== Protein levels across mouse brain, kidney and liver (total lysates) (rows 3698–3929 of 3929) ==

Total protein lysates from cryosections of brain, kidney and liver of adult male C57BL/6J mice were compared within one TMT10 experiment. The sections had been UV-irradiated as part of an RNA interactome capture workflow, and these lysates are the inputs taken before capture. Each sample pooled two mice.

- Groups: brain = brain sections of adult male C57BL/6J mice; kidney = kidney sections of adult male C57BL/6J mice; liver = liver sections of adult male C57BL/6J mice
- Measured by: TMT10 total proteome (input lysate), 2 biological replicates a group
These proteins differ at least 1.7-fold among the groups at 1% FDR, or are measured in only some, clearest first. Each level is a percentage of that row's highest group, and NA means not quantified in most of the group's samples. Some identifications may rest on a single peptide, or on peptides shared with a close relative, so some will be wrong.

- Luc7-like protein 3 (Luc7l3) | brain = 52, kidney = 100, liver = 90
- Histone-arginine methyltransferase CARM1 (Carm1) | brain = 100, kidney = 59, liver = 55
- Beta-chimaerin (Chn2) | brain = 100, kidney = 52, liver = 82
- Caspase-9 (Casp9) | brain = 48, kidney = 100, liver = 88
- Pleckstrin homology domain-containing family A member 6 (Plekha6) | brain = 70, kidney = 100, liver = 54
- Large ribosomal subunit protein bL28m (Mrpl28) | brain = 51, kidney = 99, liver = 100
- Cytochrome b-c1 complex subunit 1, mitochondrial (Uqcrc1) | brain = 68, kidney = 100, liver = 53
- Hyaluronan-binding protein 2 (Habp2) | brain = 48, kidney = 76, liver = 100
- Heme oxygenase 2 (Hmox2) | brain = 100, kidney = 52, liver = 61
- Geranylgeranyl pyrophosphate synthase (Ggps1) | brain = 100, kidney = 80, liver = 48
- Adiponectin (Adipoq) | brain = 50, kidney = 100, liver = 88
- Ensconsin (Map7) | brain = 57, kidney = 100, liver = 62
- Serine dehydratase-like (Sdsl) | brain = 52, kidney = 48, liver = 100
- Proteasome subunit alpha type (Psma1) | brain = 71, kidney = 53, liver = 100
- Exportin-7 (Xpo7) | brain = 100, kidney = 56, liver = 78
- WASH complex subunit 3 (Washc3) | brain = 51, kidney = 100, liver = 54
- Ral GTPase-activating protein subunit beta (Ralgapb) | brain = 100, kidney = 59, liver = 53
- E3 ubiquitin-protein ligase HACE1 (Hace1) | brain = 100, kidney = 47, liver = 74
- Myocyte-specific enhancer factor 2C (Mef2c) | brain = 100, kidney = 64, liver = 47
- Presequence protease, mitochondrial (Pitrm1) | brain = 56, kidney = 100, liver = 76
- Syntaxin binding protein 2, isoform CRA_e (Stxbp2) | brain = 100, kidney = 85, liver = 48
- Negative elongation factor E (Nelfe) | brain = 55, kidney = 100, liver = 91
- 2-methoxy-6-polyprenyl-1,4-benzoquinol methylase, mitochondrial (Coq5) | brain = 53, kidney = 100, liver = 94
- Na(+)/H(+) exchange regulatory cofactor NHE-RF (Slc9a3r2) | brain = 52, kidney = 100, liver = 57
- Ferrochelatase, mitochondrial (Fech) | brain = 55, kidney = 67, liver = 100
- Phosphoenolpyruvate carboxykinase (Pck2) | brain = 100, kidney = 96, liver = 52
- Dehydrogenase/reductase SDR family member 7B (Dhrs7b) | brain = 55, kidney = 100, liver = 72
- Eukaryotic translation initiation factor 3 subunit I (Eif3i) | brain = 56, kidney = 68, liver = 100
- Cell division cycle and apoptosis regulator protein 1 (Ccar1) | brain = 55, kidney = 100, liver = 85
- Inositol hexakisphosphate kinase 1 (Ip6k1) | brain = 100, kidney = 51, liver = 61
- Exosome RNA helicase MTR4 (Mtrex) | brain = 53, kidney = 74, liver = 100
- Thymidine kinase 2, mitochondrial (Tk2) | brain = 100, kidney = 65, liver = 48
- Transmembrane and TPR repeat-containing protein 3 (Tmtc3) | brain = 50, kidney = 100, liver = 76
- Sec1 family domain-containing protein 1 (Scfd1) | brain = 55, kidney = 59, liver = 100
- Guanylate cyclase soluble subunit alpha-1 (Gucy1a1) | brain = 100, kidney = 68, liver = 53
- Echinoderm microtubule-associated protein-like 6 (Eml6) | brain = 100, kidney = 87, liver = 47
- Proline-rich AKT1 substrate 1 (Akt1s1) | brain = 100, kidney = 48, liver = 58
- Proteasome subunit beta type (Psmb3) | brain = 71, kidney = 55, liver = 100
- Cytochrome c oxidase subunit 6C (Cox6c) | brain = 69, kidney = 100, liver = 51
- Large ribosomal subunit protein mL39 (Mrpl39) | brain = 53, kidney = 100, liver = 87
- 14 kDa phosphohistidine phosphatase (Phpt1) | brain = 100, kidney = 89, liver = 50
- Neuropilin-1 (Nrp1) | brain = 63, kidney = 100, liver = 49
- Proteasome subunit beta type-2 (Psmb2) | brain = 83, kidney = 53, liver = 100
- Protein Trip11 (Trip11) | brain = 52, kidney = 70, liver = 100
- N-acetylneuraminate-9-phosphate synthase (Nans) | brain = 63, kidney = 56, liver = 100
- Acetyl-CoA acetyltransferase, mitochondrial (Acat1) | brain = 51, kidney = 100, liver = 68
- ER membrane protein complex subunit 3 (Emc3) | brain = 53, kidney = 80, liver = 100
- Acyl-coenzyme A thioesterase 2, mitochondrial (Acot2) | brain = 50, kidney = 100, liver = 58
- Arylsulfatase B (Arsb) | brain = 54, kidney = 100, liver = 69
- Lon protease homolog, mitochondrial (Lonp1) | brain = 55, kidney = 92, liver = 100
- Cysteine protease ATG4C (Atg4c) | brain = 100, kidney = 48, liver = 75
- COP9 signalosome complex subunit 7a (Cops7a) | brain = 100, kidney = 54, liver = 61
- NADH dehydrogenase [ubiquinone] iron-sulfur protein 4, mitochondrial (Ndufs4) | brain = 73, kidney = 100, liver = 49
- Dihydrolipoyl dehydrogenase, mitochondrial (Dld) | brain = 63, kidney = 100, liver = 52
- Heat shock 70 kDa protein 13 (Hspa13) | brain = 56, kidney = 63, liver = 100
- Actin-like 6A, isoform CRA_a (Actl6a) | brain = 54, kidney = 100, liver = 75
- cGMP-dependent protein kinase 1 (Prkg1) | brain = 100, kidney = 54, liver = 53
- Mannosyltransferase (Alg12) | brain = 50, kidney = 75, liver = 100
- Beta-hexosaminidase subunit beta (Hexb) | brain = 87, kidney = 100, liver = 52
- Huntingtin-interacting protein 1 (Hip1) | brain = 100, kidney = 59, liver = 54
- RNA-binding protein 8A (Rbm8a) | brain = 49, kidney = 74, liver = 100
- DnaJ homolog subfamily C member 7 (Dnajc7) | brain = 100, kidney = 56, liver = 90
- Deoxyuridine 5'-triphosphate nucleotidohydrolase (Dut) | brain = 57, kidney = 100, liver = 54
- EH domain-containing protein 1 (Ehd1) | brain = 58, kidney = 100, liver = 57
- Transmembrane protein 192 (Tmem192) | brain = 70, kidney = 100, liver = 49
- Importin subunit alpha-5 (Kpna1) | brain = 100, kidney = 48, liver = 82
- Target of rapamycin complex subunit LST8 (Mlst8) | brain = 100, kidney = 56, liver = 50
- COP9 signalosome complex subunit 3 (Cops3) | brain = 100, kidney = 53, liver = 74
- AP-1 complex subunit beta-1 (Ap1b1) | brain = 100, kidney = 59, liver = 57
- Src substrate cortactin (Cttn) | brain = 100, kidney = 82, liver = 57
- Small ribosomal subunit protein uS15m (Mrps15) | brain = 48, kidney = 100, liver = 97
- 26S proteasome non-ATPase regulatory subunit 14 (Psmd14) | brain = 69, kidney = 57, liver = 100
- 26S proteasome regulatory subunit 8 (Psmc5) | brain = 65, kidney = 54, liver = 100
- NADH-ubiquinone oxidoreductase chain 4 (Mtnd4) | brain = 76, kidney = 100, liver = 55
- Eukaryotic translation initiation factor 6 (Eif6) | brain = 54, kidney = 58, liver = 100
- Cytochrome c oxidase subunit 2 (Mtco2) | brain = 73, kidney = 100, liver = 56
- Endothelial differentiation-related factor 1 (Edf1) | brain = 100, kidney = 52, liver = 71
- Testis-expressed protein 2 (Tex2) | brain = 75, kidney = 57, liver = 100
- Transmembrane emp24 domain trafficking protein 2 (Tmed2) | brain = 57, kidney = 94, liver = 100
- DnaJ homolog subfamily B member 12 (Dnajb12) | brain = 55, kidney = 84, liver = 100
- Mammalian sterile twenty 3 kinase (Stk24) | brain = 100, kidney = 96, liver = 53
- ATP synthase peripheral stalk subunit F6, mitochondrial (Atp5pf) | brain = 55, kidney = 100, liver = 68
- Heat shock cognate 71 kDa protein (Hspa8) | brain = 100, kidney = 57, liver = 71
- Protein arginine N-methyltransferase 7 (Prmt7) | brain = 100, kidney = 52, liver = 64
- Cytochrome P450 2S1 (Cyp2s1) | brain = 76, kidney = 100, liver = 50
- CAP-Gly domain-containing linker protein 1 (Clip1) | brain = 100, kidney = 55, liver = 66
- Thialysine N-epsilon-acetyltransferase (Sat2) | brain = 53, kidney = 90, liver = 100
- Protein archease (Zbtb8os) | brain = 53, kidney = 80, liver = 100
- NADH dehydrogenase [ubiquinone] 1 beta subcomplex subunit 8, mitochondrial (Ndufb8) | brain = 100, kidney = 80, liver = 53
- Ecotropic viral integration site 5 protein (Evi5) | brain = 62, kidney = 54, liver = 100
- Calnexin (Canx) | brain = 55, kidney = 71, liver = 100
- ADP-dependent glucokinase (Adpgk) | brain = 57, kidney = 56, liver = 100
- UPF0160 protein MYG1, mitochondrial (Myg1) | brain = 56, kidney = 85, liver = 100
- NADH dehydrogenase [ubiquinone] 1 alpha subcomplex subunit 12 (Ndufa12) | brain = 100, kidney = 81, liver = 50
- WD and tetratricopeptide repeats protein 1 (Wdtc1) | brain = 51, kidney = 62, liver = 100
- Exocyst complex component 1 (Exoc1) | brain = 100, kidney = 80, liver = 57
- Tubulin gamma-1 chain (Tubg1) | brain = 100, kidney = 53, liver = 56
- Carbonyl reductase 1 (Cbr1) | brain = 85, kidney = 53, liver = 100
- 26S proteasome non-ATPase regulatory subunit 2 (Psmd2) | brain = 62, kidney = 54, liver = 100
- Metastasis-associated protein MTA2 (Mta2) | brain = 53, kidney = 100, liver = 73
- Ketosamine-3-kinase (Fn3krp) | brain = 100, kidney = 58, liver = 76
- Protein Shroom2 (Shroom2) | brain = 100, kidney = 55, liver = 58
- Protein Tmed7 (Tmed7) | brain = 57, kidney = 100, liver = 88
- Two pore calcium channel protein 1 (Tpcn1) | brain = 54, kidney = 100, liver = 66
- Fermitin family homolog 2 (Fermt2) | brain = 55, kidney = 100, liver = 82
- MOB kinase activator 1B (Mob1b) | brain = 51, kidney = 75, liver = 100
- Protein Zfp780b (Zfp780b) | brain = 64, kidney = 100, liver = 51
- N-alpha-acetyltransferase 10 (Naa10) | brain = 100, kidney = 51, liver = 59
- Vesicle-associated membrane protein-associated protein A (Vapa) | brain = 100, kidney = 54, liver = 83
- Protein Uhrf1bp1 (Uhrf1bp1) | brain = 100, kidney = 56, liver = 57
- Mitogen-activated protein kinase 9 (Mapk9) | brain = 100, kidney = 53, liver = 74
- Serine/threonine-protein kinase WNK1 (Wnk1) | brain = 100, kidney = 55, liver = 62
- ATP-dependent RNA helicase DDX3X (Ddx3x) | brain = 56, kidney = 71, liver = 100
- GDP-fucose protein O-fucosyltransferase 2 (Pofut2) | brain = 100, kidney = 75, liver = 50
- E3 ubiquitin-protein ligase UBR1 (Ubr1) | brain = 100, kidney = 54, liver = 56
- Protein FAM3C (Fam3c) | brain = 62, kidney = 53, liver = 100
- Asparagine--tRNA ligase, cytoplasmic (Nars1) | brain = 79, kidney = 55, liver = 100
- ELKS/Rab6-interacting/CAST family member 1 (Erc1) | brain = 88, kidney = 51, liver = 100
- Peripheral plasma membrane protein CASK (Cask) | brain = 100, kidney = 58, liver = 53
- Carbonic anhydrase 14 (Ca14) | brain = 96, kidney = 100, liver = 57
- Tubulin-specific chaperone D (Tbcd) | brain = 100, kidney = 84, liver = 56
- Rho guanine nucleotide exchange factor 17 (Arhgef17) | brain = 100, kidney = 91, liver = 55
- FAST kinase domain-containing protein 2, mitochondrial (Fastkd2) | brain = 55, kidney = 100, liver = 80
- HEAT repeat-containing protein 5B (Heatr5b) | brain = 100, kidney = 88, liver = 56
- Polypeptide N-acetylgalactosaminyltransferase 2 (Galnt2) | brain = 53, kidney = 100, liver = 74
- Mitogen-activated protein kinase kinase kinase 4 (Map3k4) | brain = 100, kidney = 58, liver = 53
- Myeloid-derived growth factor (Mydgf) | brain = 52, kidney = 56, liver = 100
- Transcription factor BTF3 (Btf3l4) | brain = 56, kidney = 79, liver = 100
- Large ribosomal subunit protein mL45 (Mrpl45) | brain = 57, kidney = 100, liver = 80
- NADH dehydrogenase [ubiquinone] 1 subunit C2 (Ndufc2) | brain = 100, kidney = 86, liver = 55
- ATP-binding cassette sub-family F member 2 (Abcf2) | brain = 78, kidney = 54, liver = 100
- Tyrosine-protein kinase Mer (Mertk) | brain = 100, kidney = 84, liver = 51
- Syntaxin-5 (Stx5a) | brain = 51, kidney = 56, liver = 100
- Constitutive coactivator of PPAR-gamma-like protein 2 (Fam120c) | brain = 100, kidney = 54, liver = 52
- Actin-related protein 2/3 complex subunit 2 (Arpc2) | brain = 100, kidney = 65, liver = 57
- Transmembrane 7 superfamily member 3 (Tm7sf3) | brain = 50, kidney = 100, liver = 79
- Dihydropteridine reductase (Qdpr) | brain = 69, kidney = 54, liver = 100
- Protein Tmppe (Tmppe) | brain = 86, kidney = 100, liver = 54
- 26S proteasome non-ATPase regulatory subunit 11 (Psmd11) | brain = 57, kidney = 55, liver = 100
- Eukaryotic translation initiation factor 5 (Eif5) | brain = 64, kidney = 57, liver = 100
- Cytoskeleton-associated protein 4 (Ckap4) | brain = 100, kidney = 85, liver = 56
- Ribosomal protein S6 kinase alpha-3 (Rps6ka3) | brain = 53, kidney = 100, liver = 59
- Nucleus accumbens-associated protein 1 (Nacc1) | brain = 100, kidney = 96, liver = 54
- BCL2/adenovirus E1B 19 kDa protein-interacting protein 3-like (Bnip3l) | brain = 100, kidney = 82, liver = 55
- Protein Gm5435 (J3QNT2) | brain = 58, kidney = 100, liver = 53
- NLR family member X1 (Nlrx1) | brain = 57, kidney = 100, liver = 92
- Paraspeckle component 1 (Pspc1) | brain = 100, kidney = 54, liver = 51
- ADP-ribose pyrophosphatase, mitochondrial (Nudt9) | brain = 100, kidney = 56, liver = 60
- COP9 signalosome complex subunit 2 (Cops2) | brain = 100, kidney = 56, liver = 68
- Phospholipid scramblase 4 (Plscr4) | brain = 72, kidney = 100, liver = 50
- Adenine phosphoribosyltransferase (Aprt) | brain = 55, kidney = 80, liver = 100
- TBC domain-containing protein kinase-like protein (Tbck) | brain = 100, kidney = 84, liver = 56
- SNW domain-containing protein 1 (Snw1) | brain = 51, kidney = 100, liver = 90
- Ubiquitin-conjugating enzyme E2 Z (Ube2z) | brain = 100, kidney = 60, liver = 57
- Histone deacetylase 1 (Hdac1) | brain = 57, kidney = 92, liver = 100
- Carbonyl reductase [NADPH] 3 (Cbr3) | brain = 100, kidney = 88, liver = 52
- Cytoplasmic polyadenylation element-binding protein 2 (Cpeb2) | brain = 100, kidney = 54, liver = 87
- Casein kinase II subunit beta (Csnk2b) | brain = 100, kidney = 55, liver = 70
- Thrombospondin-1 (Thbs1) | brain = 51, kidney = 100, liver = 88
- Ppm1b protein (Ppm1b) | brain = 55, kidney = 65, liver = 100
- Glycosylphosphatidylinositol specific phospholipase D1 (Gpld1) | brain = 54, kidney = 78, liver = 100
- Single-stranded DNA-binding protein (Ssbp1) | brain = 57, kidney = 100, liver = 86
- Protein diaphanous homolog 1 (Diaph1) | brain = 68, kidney = 57, liver = 100
- Dedicator of cytokinesis protein 6 (Dock6) | brain = 54, kidney = 100, liver = 67
- WW domain-binding protein 11 (Wbp11) | brain = 54, kidney = 100, liver = 70
- Vesicle transport through interaction with t-SNAREs homolog 1A (Vti1a) | brain = 100, kidney = 64, liver = 54
- Vasodilator-stimulated phosphoprotein (Vasp) | brain = 88, kidney = 100, liver = 53
- Cullin-4A (Cul4a) | brain = 53, kidney = 53, liver = 100
- Spermatid perinuclear RNA-binding protein (Strbp) | brain = 100, kidney = 55, liver = 61
- CTP synthase 2 (Ctps2) | brain = 94, kidney = 100, liver = 55
- Heat shock protein HSP 90-alpha (Hsp90aa1) | brain = 100, kidney = 60, liver = 55
- Core histone macro-H2A.1 (Macroh2a1) | brain = 57, kidney = 100, liver = 74
- Protein 2210016L21Rik (2210016L21Rik) | brain = 100, kidney = 79, liver = 53
- DnaJ homolog subfamily B member 14 (Dnajb14) | brain = 100, kidney = 63, liver = 57
- Peptide deformylase, mitochondrial (Pdf) | brain = 53, kidney = 100, liver = 66
- RUN and FYVE domain-containing protein 1 (Rufy1) | brain = 57, kidney = 100, liver = 75
- ATPase family AAA domain-containing protein 3A (Atad3a) | brain = 56, kidney = 78, liver = 100
- YTH domain-containing family protein 3 (Ythdf3) | brain = 56, kidney = 76, liver = 100
- Ubiquinone biosynthesis O-methyltransferase, mitochondrial (Coq3) | brain = 55, kidney = 87, liver = 100
- Iron-sulfur cluster assembly enzyme ISCU, mitochondrial (Iscu) | brain = 57, kidney = 100, liver = 63
- Protein sel-1 homolog 1 (Sel1l) | brain = 63, kidney = 57, liver = 100
- Ethylmalonyl-CoA decarboxylase (Echdc1) | brain = 71, kidney = 58, liver = 100
- Protein NipSnap homolog 1 (Nipsnap1) | brain = 55, kidney = 65, liver = 100
- Large ribosomal subunit protein uL22m (Mrpl22) | brain = 53, kidney = 100, liver = 87
- Exportin-2 (Cse1l) | brain = 100, kidney = 56, liver = 100
- MCG142264, isoform CRA_b (Akr1b10) | brain = 76, kidney = 100, liver = 54
- Putative hydrolase RBBP9 (Rbbp9) | brain = 66, kidney = 100, liver = 53
- Lysine--tRNA ligase (Kars) | brain = 58, kidney = 58, liver = 100
- Dynamin-like GTPase OPA1, mitochondrial (Opa1) | brain = 100, kidney = 77, liver = 55
- Protein SREK1IP1 (Srek1ip1) | brain = 55, kidney = 99, liver = 100
- Angiotensinogen (Agt) | brain = 54, kidney = 87, liver = 100
- RNA-binding motif, single-stranded-interacting protein 1 (Rbms1) | brain = 53, kidney = 100, liver = 98
- H(+)/Cl(-) exchange transporter 4 (Clcn4) | brain = 100, kidney = 63, liver = 55
- Protein DOP1B (Dop1b) | brain = 76, kidney = 54, liver = 100
- Proteasome subunit beta type-10 (Psmb10) | brain = 55, kidney = 63, liver = 100
- AarF domain-containing protein kinase 1 (Adck1) | brain = 65, kidney = 100, liver = 57
- Ubiquitin conjugation factor E4 A (Ube4a) | brain = 63, kidney = 57, liver = 100
- Transmembrane protein 41B (Tmem41b) | brain = 57, kidney = 78, liver = 100
- E3 ubiquitin-protein ligase TRIM56 (Trim56) | brain = 53, kidney = 75, liver = 100
- E3 ubiquitin-protein ligase MIB1 (Mib1) | brain = 65, kidney = 57, liver = 100
- H-2 class I histocompatibility antigen, L-D alpha chain (H2-L) | brain = 100, kidney = 96, liver = 56
- Inactive tyrosine-protein kinase 7 (Ptk7) | brain = 81, kidney = 100, liver = 57
- Trafficking protein particle complex 4, isoform CRA_a (Trappc4) | brain = 100, kidney = 89, liver = 53
- Mitochondrial intermediate peptidase (Mipep) | brain = 55, kidney = 69, liver = 100
- EEF1A lysine methyltransferase 2 (Eef1akmt2) | brain = 100, kidney = 89, liver = 55
- Mannose-6-phosphate isomerase (Mpi) | brain = 100, kidney = 74, liver = 55
- FAS-associated factor 2 (Faf2) | brain = 55, kidney = 65, liver = 100
- Protein Dr1 (Dr1) | brain = 100, kidney = 58, liver = 53
- Beta-arrestin-2 (Arrb2) | brain = 85, kidney = 53, liver = 100
- Ufm1-specific protease 2 (Ufsp2) | brain = 54, kidney = 74, liver = 100
- DDB1- and CUL4-associated factor 5 (Dcaf5) | brain = 56, kidney = 100, liver = 81
- Junction plakoglobin (Jup) | brain = 57, kidney = 95, liver = 100
- Core histone macro-H2A.2 (Macroh2a2) | brain = 86, kidney = 100, liver = 55
- Proteasome subunit beta type-7 (Psmb7) | brain = 66, kidney = 56, liver = 100
- Epithelial-splicing regulatory protein 2 (Esrp2) | brain = 56, kidney = 62, liver = 100
- Oxysterol-binding protein-related protein 9 (Osbpl9) | brain = 56, kidney = 100, liver = 80
- NADH dehydrogenase [ubiquinone] 1 alpha subcomplex subunit 10, mitochondrial (Ndufa10) | brain = 77, kidney = 100, liver = 57
- Elongation factor Ts, mitochondrial (Tsfm) | brain = 70, kidney = 100, liver = 57
- von Willebrand factor (Vwf) | brain = 56, kidney = 83, liver = 100
- Anaphase-promoting complex subunit 1 (Anapc1) | brain = 100, kidney = 92, liver = 56
- Ubiquitin-conjugating enzyme E2 Q1 (Ube2q1) | brain = 100, kidney = 56, liver = 60
- NEDD8 ultimate buster 1 (Nub1) | brain = 100, kidney = 57, liver = 90
- Exportin-6 (Xpo6) | brain = 57, kidney = 59, liver = 100
- 26S proteasome regulatory subunit 4 (Psmc1) | brain = 76, kidney = 57, liver = 100
- Neuropathy target esterase (Pnpla6) | brain = 65, kidney = 100, liver = 57
- Ellis-van Creveld syndrome protein homolog (Evc) | brain = 100, kidney = 64, liver = 56
- Eukaryotic translation initiation factor 2B, subunit 1 (Alpha) (Eif2b1) | brain = 57, kidney = 62, liver = 100
- GRIP and coiled-coil domain-containing protein 2 (Gcc2) | brain = 100, kidney = 64, liver = 56
- Basic leucine zipper and W2 domain-containing protein 1 (Bzw1) | brain = 57, kidney = 63, liver = 100
- DGAT1/2-independent enzyme synthesizing storage lipids (Tmem68) | brain = 100, kidney = 57, liver = 63
- Ubiquitin-protein ligase E3C (Ube3c) | brain = 100, kidney = 57, liver = 72
- Tumor protein D54 (Tpd52l2) | brain = 57, kidney = 77, liver = 100